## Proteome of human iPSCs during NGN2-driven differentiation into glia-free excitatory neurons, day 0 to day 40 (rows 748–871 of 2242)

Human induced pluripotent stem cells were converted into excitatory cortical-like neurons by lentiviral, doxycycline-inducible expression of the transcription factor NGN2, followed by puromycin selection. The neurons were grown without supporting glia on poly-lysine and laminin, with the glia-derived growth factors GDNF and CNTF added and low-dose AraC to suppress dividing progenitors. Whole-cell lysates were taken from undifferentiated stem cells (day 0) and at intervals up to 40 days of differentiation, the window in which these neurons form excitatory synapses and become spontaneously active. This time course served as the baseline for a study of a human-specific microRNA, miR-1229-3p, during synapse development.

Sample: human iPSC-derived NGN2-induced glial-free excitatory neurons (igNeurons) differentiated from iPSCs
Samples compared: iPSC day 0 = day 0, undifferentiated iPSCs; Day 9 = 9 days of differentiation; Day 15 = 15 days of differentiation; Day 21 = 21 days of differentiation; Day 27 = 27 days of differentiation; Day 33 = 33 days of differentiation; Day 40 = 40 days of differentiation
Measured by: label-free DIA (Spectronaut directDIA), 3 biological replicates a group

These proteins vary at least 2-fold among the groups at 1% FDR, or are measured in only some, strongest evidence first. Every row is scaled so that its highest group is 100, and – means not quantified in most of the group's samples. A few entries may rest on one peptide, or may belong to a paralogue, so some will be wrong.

| symbol | accession | protein name | iPSC day 0 | Day 9 | Day 15 | Day 21 | Day 27 | Day 33 | Day 40 |
| --- | --- | --- | --- | --- | --- | --- | --- | --- | --- |
| KPNB1 | Q14974 | Importin subunit beta-1 | 100 | 53 | 41 | 33 | 33 | 30 | 28 |
| DHRS7 | Q9Y394 | Dehydrogenase/reductase SDR family member 7 | 19 | 100 | 65 | 64 | 68 | 70 | 78 |
| ARHGAP17 | Q68EM7 | Rho GTPase-activating protein 17 | 15 | 32 | 36 | 38 | 38 | 93 | 100 |
| HSPA14 | Q0VDF9 | Heat shock 70 kDa protein 14 | 100 | 23 | 19 | 17 | 18 | 22 | 17 |
| ZC3H15 | Q8WU90 | Zinc finger CCCH domain-containing protein 15 | 100 | 20 | 16 | 12 | 13 | 11 | 10 |
| MTHFD1L | Q6UB35 | Monofunctional C1-tetrahydrofolate synthase, mitochondrial | 100 | 30 | 27 | 29 | 28 | 28 | 25 |
| TTYH3 | Q9C0H2 | Protein tweety homolog 3 | 8 | 63 | 86 | 100 | 86 | 81 | 58 |
| NDUFA10 | O95299 | NADH dehydrogenase [ubiquinone] 1 alpha subcomplex subunit 10, mitochondrial | 25 | 32 | 42 | 53 | 73 | 86 | 100 |
| ARMCX3 | Q9UH62 | Armadillo repeat-containing X-linked protein 3 | 22 | 100 | 62 | 67 | 63 | 77 | 73 |
| ALDH18A1 | P54886 | Delta-1-pyrroline-5-carboxylate synthase | 100 | 38 | 27 | 23 | 26 | 22 | 24 |
| DDX3X | O00571 | ATP-dependent RNA helicase DDX3X | 100 | 39 | 36 | 32 | 31 | 23 | 22 |
| SRRM1 | Q8IYB3 | Serine/arginine repetitive matrix protein 1 | 100 | 58 | 47 | 38 | 17 | 10 | 23 |
| DCTN4 | Q9UJW0 | Dynactin subunit 4 | 27 | 91 | 100 | 94 | 90 | 93 | 87 |
| NDUFB8 | O95169 | NADH dehydrogenase [ubiquinone] 1 beta subcomplex subunit 8, mitochondrial | 24 | 48 | 50 | 66 | 75 | 96 | 100 |
| POLDIP3 | Q9BY77 | Polymerase delta-interacting protein 3 | 100 | 47 | 49 | 38 | 29 | 21 | 11 |
| FEN1 | P39748 | Flap endonuclease 1 | 100 | 15 | 19 | 9 | 13 | – | 11 |
| ECPAS | Q5VYK3 | Proteasome adapter and scaffold protein ECM29 | 100 | 25 | 26 | 27 | 28 | 25 | 25 |
| DCXR | Q7Z4W1 | L-xylulose reductase | 19 | 46 | 46 | 51 | 74 | 75 | 100 |
| GABRB3 | P28472 | Gamma-aminobutyric acid receptor subunit beta-3 | 21 | 21 | 50 | 63 | 67 | 71 | 100 |
| API5 | Q9BZZ5 | Apoptosis inhibitor 5 | 100 | 85 | 69 | 53 | 43 | 35 | 31 |
| LGMN | Q99538 | Legumain | 100 | 37 | 27 | 19 | 18 | 15 | 20 |
| ABHD10 | Q9NUJ1 | Palmitoyl-protein thioesterase ABHD10, mitochondrial | 13 | 48 | 55 | 65 | 66 | 100 | 95 |
| MTAP | Q13126 | S-methyl-5'-thioadenosine phosphorylase | 100 | 46 | 26 | 22 | 20 | 19 | 15 |
| RPL15 | P61313 | Large ribosomal subunit protein eL15 | 100 | 16 | 11 | 12 | 14 | 14 | 19 |
| SSRP1 | Q08945 | FACT complex subunit SSRP1 | 100 | 64 | 46 | 34 | 30 | 27 | 24 |
| EIF3B | P55884 | Eukaryotic translation initiation factor 3 subunit B | 100 | 35 | 33 | 32 | 30 | 26 | 25 |
| CCDC47 | Q96A33 | PAT complex subunit CCDC47 | 100 | 50 | 34 | 30 | 28 | 28 | 26 |
| PODXL2 | Q9NZ53 | Podocalyxin-like protein 2 | 12 | 70 | 100 | 82 | 75 | 78 | 82 |
| ABCB6 | Q9NP58 | ATP-binding cassette sub-family B member 6 | 20 | 38 | 33 | 39 | 62 | 85 | 100 |
| ATP6V1B1 | P15313 | V-type proton ATPase subunit B, kidney isoform | 16 | 51 | 67 | 74 | 79 | 93 | 100 |
| PYCR1 | P32322 | Pyrroline-5-carboxylate reductase 1, mitochondrial | 100 | 64 | 29 | 21 | 22 | 21 | 19 |
| PRKACB | P22694 | cAMP-dependent protein kinase catalytic subunit beta | 6 | 24 | 44 | 55 | 90 | 95 | 100 |
| SERBP1 | Q8NC51 | SERPINE1 mRNA-binding protein 1 | 100 | 30 | 26 | 28 | 29 | 19 | 18 |
| GART | P22102 | Trifunctional purine biosynthetic protein adenosine-3 | 100 | 37 | 32 | 29 | 28 | 26 | 27 |
| IGF2BP1 | Q9NZI8 | Insulin-like growth factor 2 mRNA-binding protein 1 | 84 | 100 | 80 | 55 | 38 | 33 | 24 |
| H1-5 | P16401 | Histone H1.5 | 100 | 23 | 20 | 18 | 13 | 17 | 15 |
| TLE1 | Q04724 | Transducin-like enhancer protein 1 | 66 | 100 | 58 | 46 | 25 | 13 | – |
| SIN3A | Q96ST3 | Paired amphipathic helix protein Sin3a | 100 | 33 | 26 | 24 | 18 | 14 | 20 |
| DNAJC7 | Q99615 | DnaJ homolog subfamily C member 7 | 100 | 26 | 23 | 25 | 28 | 32 | 26 |
| KLC4 | Q9NSK0 | Kinesin light chain 4 | 18 | 80 | 100 | 84 | 73 | 61 | 60 |
| RBM12 | Q9NTZ6 | RNA-binding protein 12 | 100 | 63 | 54 | 45 | 34 | 28 | 24 |
| RPLP1 | P05386 | Large ribosomal subunit protein P1 | 100 | 30 | 17 | 20 | 20 | 20 | 21 |
| BLVRA | P53004 | Biliverdin reductase A | 25 | 93 | 82 | 80 | 91 | 96 | 100 |
| PHF6 | Q8IWS0 | PHD finger protein 6 | 100 | 43 | 25 | 17 | 14 | 9 | 9 |
| IDH3B | O43837 | Isocitrate dehydrogenase [NAD] subunit beta, mitochondrial | 19 | 20 | 25 | 26 | 49 | 64 | 100 |
| GOT1 | P17174 | Aspartate aminotransferase, cytoplasmic | 31 | 35 | 49 | 62 | 80 | 92 | 100 |
| PFKP | Q01813 | ATP-dependent 6-phosphofructokinase, platelet type | 26 | 19 | 21 | 31 | 61 | 85 | 100 |
| CRAT | P43155 | Carnitine O-acetyltransferase | 8 | 44 | 55 | 53 | 61 | 86 | 100 |
| EXOG | Q9Y2C4 | Nuclease EXOG, mitochondrial | 24 | 38 | 68 | 84 | 96 | 93 | 100 |
| UQCRC2 | P22695 | Cytochrome b-c1 complex subunit 2, mitochondrial | 27 | 48 | 61 | 64 | 71 | 83 | 100 |
| SMARCD1 | Q96GM5 | SWI/SNF-related matrix-associated actin-dependent regulator of chromatin subfamily D member 1 | 100 | 55 | 48 | 37 | 33 | 30 | 10 |
| LAMB1 | P07942 | Laminin subunit beta-1 | 100 | 18 | 15 | 14 | 13 | 8 | 12 |
| PPAT | Q06203 | Amidophosphoribosyltransferase | 100 | 38 | 34 | 31 | 32 | 30 | 31 |
| CEP41 | Q9BYV8 | Centrosomal protein of 41 kDa | 17 | 100 | 82 | 72 | 94 | 81 | 79 |
| NTPCR | Q9BSD7 | Cancer-related nucleoside-triphosphatase | 100 | 37 | 31 | 28 | 28 | 32 | 35 |
| NAA50 | Q9GZZ1 | N-alpha-acetyltransferase 50 | 100 | 35 | 24 | 26 | 22 | 22 | 21 |
| ALDOC | P09972 | Fructose-bisphosphate aldolase C | 49 | 27 | 23 | 28 | 49 | 72 | 100 |
| SMPD3 | Q9NY59 | Sphingomyelin phosphodiesterase 3 | – | 25 | 49 | 62 | 76 | 96 | 100 |
| HDAC6 | Q9UBN7 | Protein deacetylase HDAC6 | 14 | 97 | 100 | 87 | 70 | 55 | 57 |
| NUDT2 | P50583 | Bis(5'-nucleosyl)-tetraphosphatase [asymmetrical] | 15 | 62 | 59 | 73 | 90 | 94 | 100 |
| SSB | P05455 | Lupus La protein | 100 | 47 | 39 | 37 | 26 | 25 | 24 |
| DNAJC2 | Q99543 | DnaJ homolog subfamily C member 2 | 100 | 14 | 11 | 14 | 9 | – | – |
| PDCL3 | Q9H2J4 | Phosducin-like protein 3 | 100 | 38 | 22 | 21 | 26 | 21 | 18 |
| PPM1A | P35813 | Protein phosphatase 1A | 25 | 72 | 84 | 87 | 87 | 88 | 100 |
| BSN | Q9UPA5 | Protein bassoon | – | 38 | 63 | 71 | 68 | 85 | 100 |
| RPL35A | P18077 | Large ribosomal subunit protein eL33 | 100 | 19 | 14 | 14 | 14 | 15 | 16 |
| EIF3A | Q14152 | Eukaryotic translation initiation factor 3 subunit A | 100 | 44 | 40 | 36 | 36 | 29 | 29 |
| CNTNAP1 | P78357 | Contactin-associated protein 1 | 3 | 17 | 24 | 43 | 62 | 76 | 100 |
| RPL13A | P40429 | Large ribosomal subunit protein uL13 | 100 | 36 | 28 | 28 | 30 | 24 | 24 |
| CAMSAP3 | Q9P1Y5 | Calmodulin-regulated spectrin-associated protein 3 | 21 | 44 | 60 | 65 | 82 | 81 | 100 |
| RALGAPA1 | Q6GYQ0 | Ral GTPase-activating protein subunit alpha-1 | 27 | 65 | 93 | 95 | 100 | 87 | 92 |
| RPS25 | P62851 | Small ribosomal subunit protein eS25 | 100 | 38 | 25 | 30 | 26 | 24 | 22 |
| HNRNPUL1 | Q9BUJ2 | Heterogeneous nuclear ribonucleoprotein U-like protein 1 | 100 | 75 | 67 | 47 | 37 | 29 | 27 |
| TAGLN2 | P37802 | Transgelin-2 | 11 | 100 | 57 | 44 | 43 | 68 | 83 |
| ETFB | P38117 | Electron transfer flavoprotein subunit beta | 25 | 100 | 90 | 79 | 75 | 74 | 88 |
| ONECUT3 | O60422 | One cut domain family member 3 | – | 93 | 100 | 66 | 32 | 31 | 21 |
| APOO | Q9BUR5 | MICOS complex subunit MIC26 | 23 | 40 | 41 | 62 | 73 | 92 | 100 |
| PABPC4 | Q13310 | Polyadenylate-binding protein 4 | 100 | 27 | 24 | 22 | 26 | 26 | 29 |
| EIF2S3 | P41091 | Eukaryotic translation initiation factor 2 subunit 3 | 100 | 35 | 34 | 33 | 28 | 25 | 23 |
| CACYBP | Q9HB71 | Calcyclin-binding protein | 100 | 37 | 33 | 32 | 40 | 43 | 50 |
| CPSF7 | Q8N684 | Cleavage and polyadenylation specificity factor subunit 7 | 100 | 55 | 46 | 39 | 36 | 29 | 27 |
| NOP58 | Q9Y2X3 | Nucleolar protein 58 | 100 | 43 | 31 | 26 | 18 | 18 | 12 |
| PPP3CB | P16298 | Serine/threonine-protein phosphatase 2B catalytic subunit beta isoform | 9 | 24 | 44 | 57 | 86 | 74 | 100 |
| ZNF428 | Q96B54 | Zinc finger protein 428 | 16 | 74 | 100 | 95 | 74 | 50 | 35 |
| TMEFF2 | Q9UIK5 | Tomoregulin-2 | – | 8 | 28 | 43 | 54 | 69 | 100 |
| THUMPD1 | Q9NXG2 | THUMP domain-containing protein 1 | 100 | 56 | 45 | 40 | 29 | 25 | 22 |
| CAMSAP1 | Q5T5Y3 | Calmodulin-regulated spectrin-associated protein 1 | 24 | 70 | 94 | 98 | 100 | 93 | 87 |
| LAS1L | Q9Y4W2 | Ribosomal biogenesis protein LAS1L | 100 | 36 | 30 | 24 | 14 | – | – |
| CLASP1 | Q7Z460 | CLIP-associating protein 1 | 25 | 73 | 92 | 100 | 97 | 87 | 94 |
| CBX5 | P45973 | Chromobox protein homolog 5 | 64 | 100 | 78 | 53 | 35 | 24 | 19 |
| FUBP1 | Q96AE4 | Far upstream element-binding protein 1 | 100 | 69 | 67 | 56 | 40 | 32 | 28 |
| HEBP2 | Q9Y5Z4 | Heme-binding protein 2 | 19 | 66 | 64 | 61 | 66 | 81 | 100 |
| TRIO | O75962 | Triple functional domain protein | 17 | 75 | 97 | 100 | 95 | 90 | 81 |
| STMN1 | P16949 | Stathmin | 18 | 100 | 66 | 71 | 59 | 63 | 50 |
| SLC27A4 | Q6P1M0 | Long-chain fatty acid transport protein 4 | 21 | 57 | 60 | 69 | 86 | 90 | 100 |
| SDCBP | O00560 | Syntenin-1 | 29 | 96 | 100 | 98 | 84 | 81 | 77 |
| ACTN1 | P12814 | Alpha-actinin-1 | 100 | 39 | 28 | 27 | 24 | 22 | 24 |
| KLC2 | Q9H0B6 | Kinesin light chain 2 | 25 | 92 | 100 | 94 | 89 | 84 | 84 |
| MIX23 | Q4VC31 | Protein MIX23 | 100 | 36 | 22 | 27 | 23 | 30 | 27 |
| AGTPBP1 | Q9UPW5 | Cytosolic carboxypeptidase 1 | 26 | 63 | 80 | 84 | 100 | 92 | 97 |
| GEMIN4 | P57678 | Gem-associated protein 4 | 100 | 26 | 22 | 22 | 21 | 22 | 18 |
| BUD31 | P41223 | Protein BUD31 homolog | 100 | 48 | 26 | 30 | 25 | 21 | 17 |
| DHX36 | Q9H2U1 | ATP-dependent DNA/RNA helicase DHX36 | 100 | 51 | 49 | 34 | 31 | 26 | 22 |
| TXNDC5 | Q8NBS9 | Thioredoxin domain-containing protein 5 | 100 | 50 | 31 | 27 | 26 | 23 | 25 |
| YTHDF2 | Q9Y5A9 | YTH domain-containing family protein 2 | 100 | 45 | 38 | 39 | 32 | 24 | 25 |
| RPS29 | P62273 | Small ribosomal subunit protein uS14 | 100 | 32 | 21 | 23 | 24 | 22 | 21 |
| SHTN1 | A0MZ66 | Shootin-1 | 8 | 49 | 73 | 85 | 97 | 100 | 93 |
| MAPK8 | P45983 | Mitogen-activated protein kinase 8 | 21 | 100 | 94 | 71 | 74 | 74 | 69 |
| VDAC1 | P21796 | Non-selective voltage-gated ion channel VDAC1 | 21 | 42 | 40 | 50 | 61 | 91 | 100 |
| XPNPEP1 | Q9NQW7 | Xaa-Pro aminopeptidase 1 | 28 | 77 | 100 | 99 | 92 | 96 | 93 |
| ABCF1 | Q8NE71 | ATP-binding cassette sub-family F member 1 | 100 | 23 | 14 | 16 | 12 | 13 | 7 |
| TH | P07101 | Tyrosine 3-monooxygenase | – | – | – | 6 | 35 | 54 | 100 |
| LSAMP | Q13449 | Limbic system-associated membrane protein | 18 | 58 | 92 | 94 | 88 | 93 | 100 |
| TTLL12 | Q14166 | Tubulin--tyrosine ligase-like protein 12 | 100 | 20 | 19 | 18 | 16 | 17 | 18 |
| NPM1 | P06748 | Nucleophosmin | 100 | 44 | 38 | 23 | 17 | 13 | 15 |
| KIAA0930 | Q6ICG6 | Uncharacterized protein KIAA0930 | 3 | 62 | 90 | 100 | 82 | 76 | 68 |
| VANGL2 | Q9ULK5 | Vang-like protein 2 | 16 | 67 | 94 | 92 | 100 | 85 | 81 |
| PAPOLA | P51003 | Poly(A) polymerase alpha | 100 | 33 | 28 | 20 | 16 | 11 | 14 |
| CAMK2A | Q9UQM7 | Calcium/calmodulin-dependent protein kinase type II subunit alpha | – | 9 | 22 | 28 | 51 | 71 | 100 |
| NIPSNAP2 | O75323 | Protein NipSnap homolog 2 | 20 | 33 | 42 | 60 | 76 | 84 | 100 |
| SNRPD2 | P62316 | Small nuclear ribonucleoprotein Sm D2 | 100 | 61 | 38 | 35 | 30 | 29 | 24 |
| PI4KA | P42356 | Phosphatidylinositol 4-kinase alpha | 19 | 56 | 66 | 67 | 71 | 85 | 100 |
| EFTUD2 | Q15029 | 116 kDa U5 small nuclear ribonucleoprotein component | 100 | 54 | 54 | 43 | 36 | 31 | 28 |
| CEMIP2 | Q9UHN6 | Cell surface hyaluronidase CEMIP2 | 51 | 100 | 86 | 64 | 74 | 83 | 15 |